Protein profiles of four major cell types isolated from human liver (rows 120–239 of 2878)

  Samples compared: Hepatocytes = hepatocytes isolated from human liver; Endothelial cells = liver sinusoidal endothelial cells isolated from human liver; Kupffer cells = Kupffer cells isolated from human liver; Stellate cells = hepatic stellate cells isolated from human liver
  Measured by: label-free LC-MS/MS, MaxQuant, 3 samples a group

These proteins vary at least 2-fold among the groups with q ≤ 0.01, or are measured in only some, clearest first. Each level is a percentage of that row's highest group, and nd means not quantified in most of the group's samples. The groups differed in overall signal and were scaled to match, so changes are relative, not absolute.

{"gene name": "BASP1", "Hepatocytes": "<1", "Endothelial cells": 23, "Kupffer cells": 91, "Stellate cells": 100}
{"gene name": "PC", "Hepatocytes": 100, "Endothelial cells": "<1", "Kupffer cells": 5, "Stellate cells": 2}
{"gene name": "CYB5A", "Hepatocytes": 100, "Endothelial cells": "<1", "Kupffer cells": 4, "Stellate cells": 2}
{"gene name": "CPT2", "Hepatocytes": 100, "Endothelial cells": "<1", "Kupffer cells": 21, "Stellate cells": 3}
{"gene name": "GPT", "Hepatocytes": 100, "Endothelial cells": "nd", "Kupffer cells": "<1", "Stellate cells": "<1"}
{"gene name": "PXMP2", "Hepatocytes": 100, "Endothelial cells": "<1", "Kupffer cells": 10, "Stellate cells": "<1"}
{"gene name": "FLNC", "Hepatocytes": 1, "Endothelial cells": 20, "Kupffer cells": 1, "Stellate cells": 100}
{"gene name": "GCAT", "Hepatocytes": 100, "Endothelial cells": "<1", "Kupffer cells": 5, "Stellate cells": 5}
{"gene name": "LUZP1", "Hepatocytes": "<1", "Endothelial cells": 83, "Kupffer cells": 16, "Stellate cells": 100}
{"gene name": "SELENBP1", "Hepatocytes": 100, "Endothelial cells": "<1", "Kupffer cells": 6, "Stellate cells": "<1"}
{"gene name": "ACOT2", "Hepatocytes": 100, "Endothelial cells": "<1", "Kupffer cells": 9, "Stellate cells": 4}
{"gene name": "GRHPR", "Hepatocytes": 100, "Endothelial cells": 1, "Kupffer cells": 5, "Stellate cells": 3}
{"gene name": "MMUT", "Hepatocytes": 100, "Endothelial cells": 1, "Kupffer cells": 10, "Stellate cells": 2}
{"gene name": "AKR1C1", "Hepatocytes": 100, "Endothelial cells": 1, "Kupffer cells": "<1", "Stellate cells": 2}
{"gene name": "PDLIM7", "Hepatocytes": "nd", "Endothelial cells": 21, "Kupffer cells": "<1", "Stellate cells": 100}
{"gene name": "LIMA1", "Hepatocytes": 6, "Endothelial cells": 23, "Kupffer cells": "<1", "Stellate cells": 100}
{"gene name": "ACADM", "Hepatocytes": 100, "Endothelial cells": 1, "Kupffer cells": 8, "Stellate cells": 2}
{"gene name": "GCDH", "Hepatocytes": 100, "Endothelial cells": "<1", "Kupffer cells": 10, "Stellate cells": 1}
{"gene name": "ACOX1", "Hepatocytes": 100, "Endothelial cells": 1, "Kupffer cells": 9, "Stellate cells": 4}
{"gene name": "BPI", "Hepatocytes": 1, "Endothelial cells": "<1", "Kupffer cells": 100, "Stellate cells": "<1"}
{"gene name": "SLC25A15", "Hepatocytes": 100, "Endothelial cells": 1, "Kupffer cells": 9, "Stellate cells": "<1"}
{"gene name": "CALD1", "Hepatocytes": 8, "Endothelial cells": 5, "Kupffer cells": "<1", "Stellate cells": 100}
{"gene name": "COQ5", "Hepatocytes": 100, "Endothelial cells": 1, "Kupffer cells": 9, "Stellate cells": 1}
{"gene name": "PCCA", "Hepatocytes": 100, "Endothelial cells": 1, "Kupffer cells": 10, "Stellate cells": 2}
{"gene name": "SLC16A2", "Hepatocytes": 100, "Endothelial cells": "<1", "Kupffer cells": 4, "Stellate cells": 19}
{"gene name": "DBT", "Hepatocytes": 100, "Endothelial cells": 1, "Kupffer cells": 11, "Stellate cells": 2}
{"gene name": "FHL1", "Hepatocytes": "<1", "Endothelial cells": 31, "Kupffer cells": 6, "Stellate cells": 100}
{"gene name": "PLPP1", "Hepatocytes": 11, "Endothelial cells": 60, "Kupffer cells": "<1", "Stellate cells": 100}
{"gene name": "AK4", "Hepatocytes": 100, "Endothelial cells": "<1", "Kupffer cells": 3, "Stellate cells": 13}
{"gene name": "ALDH1B1", "Hepatocytes": 100, "Endothelial cells": 2, "Kupffer cells": 7, "Stellate cells": 12}
{"gene name": "RUFY1", "Hepatocytes": "<1", "Endothelial cells": 21, "Kupffer cells": 100, "Stellate cells": 24}
{"gene name": "DECR1", "Hepatocytes": 100, "Endothelial cells": 2, "Kupffer cells": 17, "Stellate cells": 3}
{"gene name": "UGT1A6", "Hepatocytes": 100, "Endothelial cells": "nd", "Kupffer cells": 6, "Stellate cells": "<1"}
{"gene name": "DHRS1", "Hepatocytes": 100, "Endothelial cells": "<1", "Kupffer cells": 13, "Stellate cells": 2}
{"gene name": "CYP4F11", "Hepatocytes": 100, "Endothelial cells": "nd", "Kupffer cells": 3, "Stellate cells": "<1"}
{"gene name": "DBN1", "Hepatocytes": "nd", "Endothelial cells": 63, "Kupffer cells": 1, "Stellate cells": 100}
{"gene name": "THEMIS2", "Hepatocytes": "nd", "Endothelial cells": "<1", "Kupffer cells": 100, "Stellate cells": "nd"}
{"gene name": "ACAD11", "Hepatocytes": 100, "Endothelial cells": "<1", "Kupffer cells": 7, "Stellate cells": "<1"}
{"gene name": "AIG1", "Hepatocytes": 100, "Endothelial cells": "<1", "Kupffer cells": 31, "Stellate cells": 7}
{"gene name": "MMAA", "Hepatocytes": 100, "Endothelial cells": "<1", "Kupffer cells": 15, "Stellate cells": 2}
{"gene name": "PCCB", "Hepatocytes": 100, "Endothelial cells": "<1", "Kupffer cells": 10, "Stellate cells": "<1"}
{"gene name": "CBS", "Hepatocytes": 100, "Endothelial cells": "<1", "Kupffer cells": 1, "Stellate cells": 3}
{"gene name": "NIPSNAP1", "Hepatocytes": 100, "Endothelial cells": "<1", "Kupffer cells": 6, "Stellate cells": 5}
{"gene name": "SLC38A2", "Hepatocytes": 1, "Endothelial cells": 26, "Kupffer cells": "nd", "Stellate cells": 100}
{"gene name": "ICAM3", "Hepatocytes": "nd", "Endothelial cells": "<1", "Kupffer cells": 100, "Stellate cells": "nd"}
{"gene name": "EHD2", "Hepatocytes": "<1", "Endothelial cells": 100, "Kupffer cells": 6, "Stellate cells": 57}
{"gene name": "PDLIM3", "Hepatocytes": "nd", "Endothelial cells": 6, "Kupffer cells": "<1", "Stellate cells": 100}
{"gene name": "TKFC", "Hepatocytes": 100, "Endothelial cells": 1, "Kupffer cells": 7, "Stellate cells": "<1"}
{"gene name": "ACAA1", "Hepatocytes": 100, "Endothelial cells": 1, "Kupffer cells": 16, "Stellate cells": 3}
{"gene name": "RCN3", "Hepatocytes": "nd", "Endothelial cells": 12, "Kupffer cells": "<1", "Stellate cells": 100}
{"gene name": "ECHS1", "Hepatocytes": 100, "Endothelial cells": 1, "Kupffer cells": 14, "Stellate cells": 3}
{"gene name": "MCCC2", "Hepatocytes": 100, "Endothelial cells": 1, "Kupffer cells": 9, "Stellate cells": 4}
{"gene name": "ENO3", "Hepatocytes": 100, "Endothelial cells": "nd", "Kupffer cells": "nd", "Stellate cells": "<1"}
{"gene name": "H1-3", "Hepatocytes": "nd", "Endothelial cells": 5, "Kupffer cells": 100, "Stellate cells": 1}
{"gene name": "MAOA", "Hepatocytes": 100, "Endothelial cells": 3, "Kupffer cells": 9, "Stellate cells": 1}
{"gene name": "SFXN3", "Hepatocytes": 1, "Endothelial cells": 63, "Kupffer cells": 71, "Stellate cells": 100}
{"gene name": "BAG2", "Hepatocytes": 15, "Endothelial cells": 13, "Kupffer cells": 1, "Stellate cells": 100}
{"gene name": "HAL", "Hepatocytes": 100, "Endothelial cells": "<1", "Kupffer cells": 2, "Stellate cells": "nd"}
{"gene name": "MYO1G", "Hepatocytes": "nd", "Endothelial cells": "<1", "Kupffer cells": 100, "Stellate cells": "nd"}
{"gene name": "ACAT1", "Hepatocytes": 100, "Endothelial cells": 2, "Kupffer cells": 21, "Stellate cells": 3}
{"gene name": "ARSD", "Hepatocytes": 100, "Endothelial cells": "<1", "Kupffer cells": 8, "Stellate cells": 2}
{"gene name": "HLA-DQB1", "Hepatocytes": "nd", "Endothelial cells": "<1", "Kupffer cells": 100, "Stellate cells": "nd"}
{"gene name": "KHK", "Hepatocytes": 100, "Endothelial cells": "nd", "Kupffer cells": "<1", "Stellate cells": "nd"}
{"gene name": "PALM3", "Hepatocytes": 100, "Endothelial cells": "nd", "Kupffer cells": "<1", "Stellate cells": "nd"}
{"gene name": "GYS2", "Hepatocytes": 100, "Endothelial cells": "<1", "Kupffer cells": 1, "Stellate cells": 1}
{"gene name": "HIBCH", "Hepatocytes": 100, "Endothelial cells": 1, "Kupffer cells": 16, "Stellate cells": 2}
{"gene name": "AKR7A3", "Hepatocytes": 100, "Endothelial cells": "<1", "Kupffer cells": 2, "Stellate cells": "<1"}
{"gene name": "C5", "Hepatocytes": 100, "Endothelial cells": "nd", "Kupffer cells": 5, "Stellate cells": "<1"}
{"gene name": "UGT1A4", "Hepatocytes": 100, "Endothelial cells": "nd", "Kupffer cells": 6, "Stellate cells": "<1"}
{"gene name": "ECI1", "Hepatocytes": 100, "Endothelial cells": "<1", "Kupffer cells": 12, "Stellate cells": 3}
{"gene name": "FKBP9", "Hepatocytes": 1, "Endothelial cells": 16, "Kupffer cells": 2, "Stellate cells": 100}
{"gene name": "MAT1A", "Hepatocytes": 100, "Endothelial cells": 1, "Kupffer cells": 4, "Stellate cells": "<1"}
{"gene name": "CYP27A1", "Hepatocytes": 100, "Endothelial cells": "<1", "Kupffer cells": 7, "Stellate cells": "<1"}
{"gene name": "TST", "Hepatocytes": 100, "Endothelial cells": 2, "Kupffer cells": 13, "Stellate cells": 2}
{"gene name": "ASL", "Hepatocytes": 100, "Endothelial cells": 3, "Kupffer cells": 3, "Stellate cells": 1}
{"gene name": "CPA4", "Hepatocytes": "<1", "Endothelial cells": "<1", "Kupffer cells": 2, "Stellate cells": 100}
{"gene name": "MPC2", "Hepatocytes": 100, "Endothelial cells": 1, "Kupffer cells": 4, "Stellate cells": 4}
{"gene name": "CRAT", "Hepatocytes": 100, "Endothelial cells": 2, "Kupffer cells": 10, "Stellate cells": 4}
{"gene name": "GSTZ1", "Hepatocytes": 100, "Endothelial cells": "<1", "Kupffer cells": 7, "Stellate cells": 2}
{"gene name": "ARHGAP4", "Hepatocytes": "nd", "Endothelial cells": "<1", "Kupffer cells": 100, "Stellate cells": "nd"}
{"gene name": "HIBADH", "Hepatocytes": 100, "Endothelial cells": 2, "Kupffer cells": 16, "Stellate cells": 6}
{"gene name": "COTL1", "Hepatocytes": "<1", "Endothelial cells": 46, "Kupffer cells": 100, "Stellate cells": 26}
{"gene name": "MCCC1", "Hepatocytes": 100, "Endothelial cells": 1, "Kupffer cells": 16, "Stellate cells": 3}
{"gene name": "CRTAP", "Hepatocytes": 2, "Endothelial cells": 20, "Kupffer cells": 1, "Stellate cells": 100}
{"gene name": "ARHGEF1", "Hepatocytes": 1, "Endothelial cells": 33, "Kupffer cells": 100, "Stellate cells": 17}
{"gene name": "FTCD", "Hepatocytes": 100, "Endothelial cells": "nd", "Kupffer cells": 1, "Stellate cells": "nd"}
{"gene name": "MPST", "Hepatocytes": 100, "Endothelial cells": 3, "Kupffer cells": 4, "Stellate cells": 2}
{"gene name": "GGT1/GGT3P/GGT2P", "Hepatocytes": 100, "Endothelial cells": "<1", "Kupffer cells": 10, "Stellate cells": 31}
{"gene name": "P3H1", "Hepatocytes": 4, "Endothelial cells": 36, "Kupffer cells": 1, "Stellate cells": 100}
{"gene name": "QDPR", "Hepatocytes": 100, "Endothelial cells": 3, "Kupffer cells": 8, "Stellate cells": 2}
{"gene name": "SCCPDH", "Hepatocytes": 100, "Endothelial cells": 2, "Kupffer cells": 19, "Stellate cells": 7}
{"gene name": "CYBA", "Hepatocytes": "nd", "Endothelial cells": 2, "Kupffer cells": 100, "Stellate cells": 2}
{"gene name": "GLUD1", "Hepatocytes": 100, "Endothelial cells": 3, "Kupffer cells": 20, "Stellate cells": 3}
{"gene name": "SLC25A13", "Hepatocytes": 100, "Endothelial cells": 2, "Kupffer cells": 9, "Stellate cells": 2}
{"gene name": "SPRYD4", "Hepatocytes": 100, "Endothelial cells": 2, "Kupffer cells": 10, "Stellate cells": 2}
{"gene name": "COL5A1", "Hepatocytes": "nd", "Endothelial cells": 8, "Kupffer cells": "<1", "Stellate cells": 100}
{"gene name": "LONP2", "Hepatocytes": 100, "Endothelial cells": "<1", "Kupffer cells": 5, "Stellate cells": 3}
{"gene name": "FGA", "Hepatocytes": 100, "Endothelial cells": "nd", "Kupffer cells": 28, "Stellate cells": "<1"}
{"gene name": "HMGB2", "Hepatocytes": "<1", "Endothelial cells": 18, "Kupffer cells": 100, "Stellate cells": 2}
{"gene name": "MCEE", "Hepatocytes": 100, "Endothelial cells": "<1", "Kupffer cells": 11, "Stellate cells": "<1"}
{"gene name": "OMA1", "Hepatocytes": 100, "Endothelial cells": "<1", "Kupffer cells": 14, "Stellate cells": 11}
{"gene name": "TCIRG1", "Hepatocytes": 3, "Endothelial cells": 24, "Kupffer cells": 89, "Stellate cells": 100}
{"gene name": "SERPINE2", "Hepatocytes": "<1", "Endothelial cells": "nd", "Kupffer cells": "nd", "Stellate cells": 100}
{"gene name": "IKBIP", "Hepatocytes": "<1", "Endothelial cells": 59, "Kupffer cells": 12, "Stellate cells": 100}
{"gene name": "POR", "Hepatocytes": 100, "Endothelial cells": 2, "Kupffer cells": 6, "Stellate cells": 3}
{"gene name": "KATNA1", "Hepatocytes": 100, "Endothelial cells": "<1", "Kupffer cells": "nd", "Stellate cells": "<1"}
{"gene name": "ALDH3A2", "Hepatocytes": 100, "Endothelial cells": 2, "Kupffer cells": 14, "Stellate cells": 6}
{"gene name": "ECH1", "Hepatocytes": 100, "Endothelial cells": 3, "Kupffer cells": 20, "Stellate cells": 3}
{"gene name": "PGM1", "Hepatocytes": 100, "Endothelial cells": 1, "Kupffer cells": 5, "Stellate cells": 7}
{"gene name": "SIGLEC1", "Hepatocytes": "nd", "Endothelial cells": "<1", "Kupffer cells": 100, "Stellate cells": "nd"}
{"gene name": "PALLD", "Hepatocytes": "nd", "Endothelial cells": 8, "Kupffer cells": "<1", "Stellate cells": 100}
{"gene name": "PACSIN3", "Hepatocytes": 100, "Endothelial cells": "<1", "Kupffer cells": 5, "Stellate cells": 5}
{"gene name": "RRAS", "Hepatocytes": 2, "Endothelial cells": 56, "Kupffer cells": 22, "Stellate cells": 100}
{"gene name": "GALK1", "Hepatocytes": 100, "Endothelial cells": 5, "Kupffer cells": 7, "Stellate cells": 2}
{"gene name": "RAI14", "Hepatocytes": 10, "Endothelial cells": 34, "Kupffer cells": 2, "Stellate cells": 100}
{"gene name": "HPN", "Hepatocytes": 100, "Endothelial cells": "nd", "Kupffer cells": "<1", "Stellate cells": "nd"}
{"gene name": "PCBD1", "Hepatocytes": 100, "Endothelial cells": 2, "Kupffer cells": 2, "Stellate cells": "<1"}
{"gene name": "TPM1", "Hepatocytes": 2, "Endothelial cells": 3, "Kupffer cells": "nd", "Stellate cells": 100}
{"gene name": "E9PAM4", "Hepatocytes": 100, "Endothelial cells": "nd", "Kupffer cells": 4, "Stellate cells": "<1"}
{"gene name": "FAH", "Hepatocytes": 100, "Endothelial cells": 2, "Kupffer cells": 5, "Stellate cells": 2}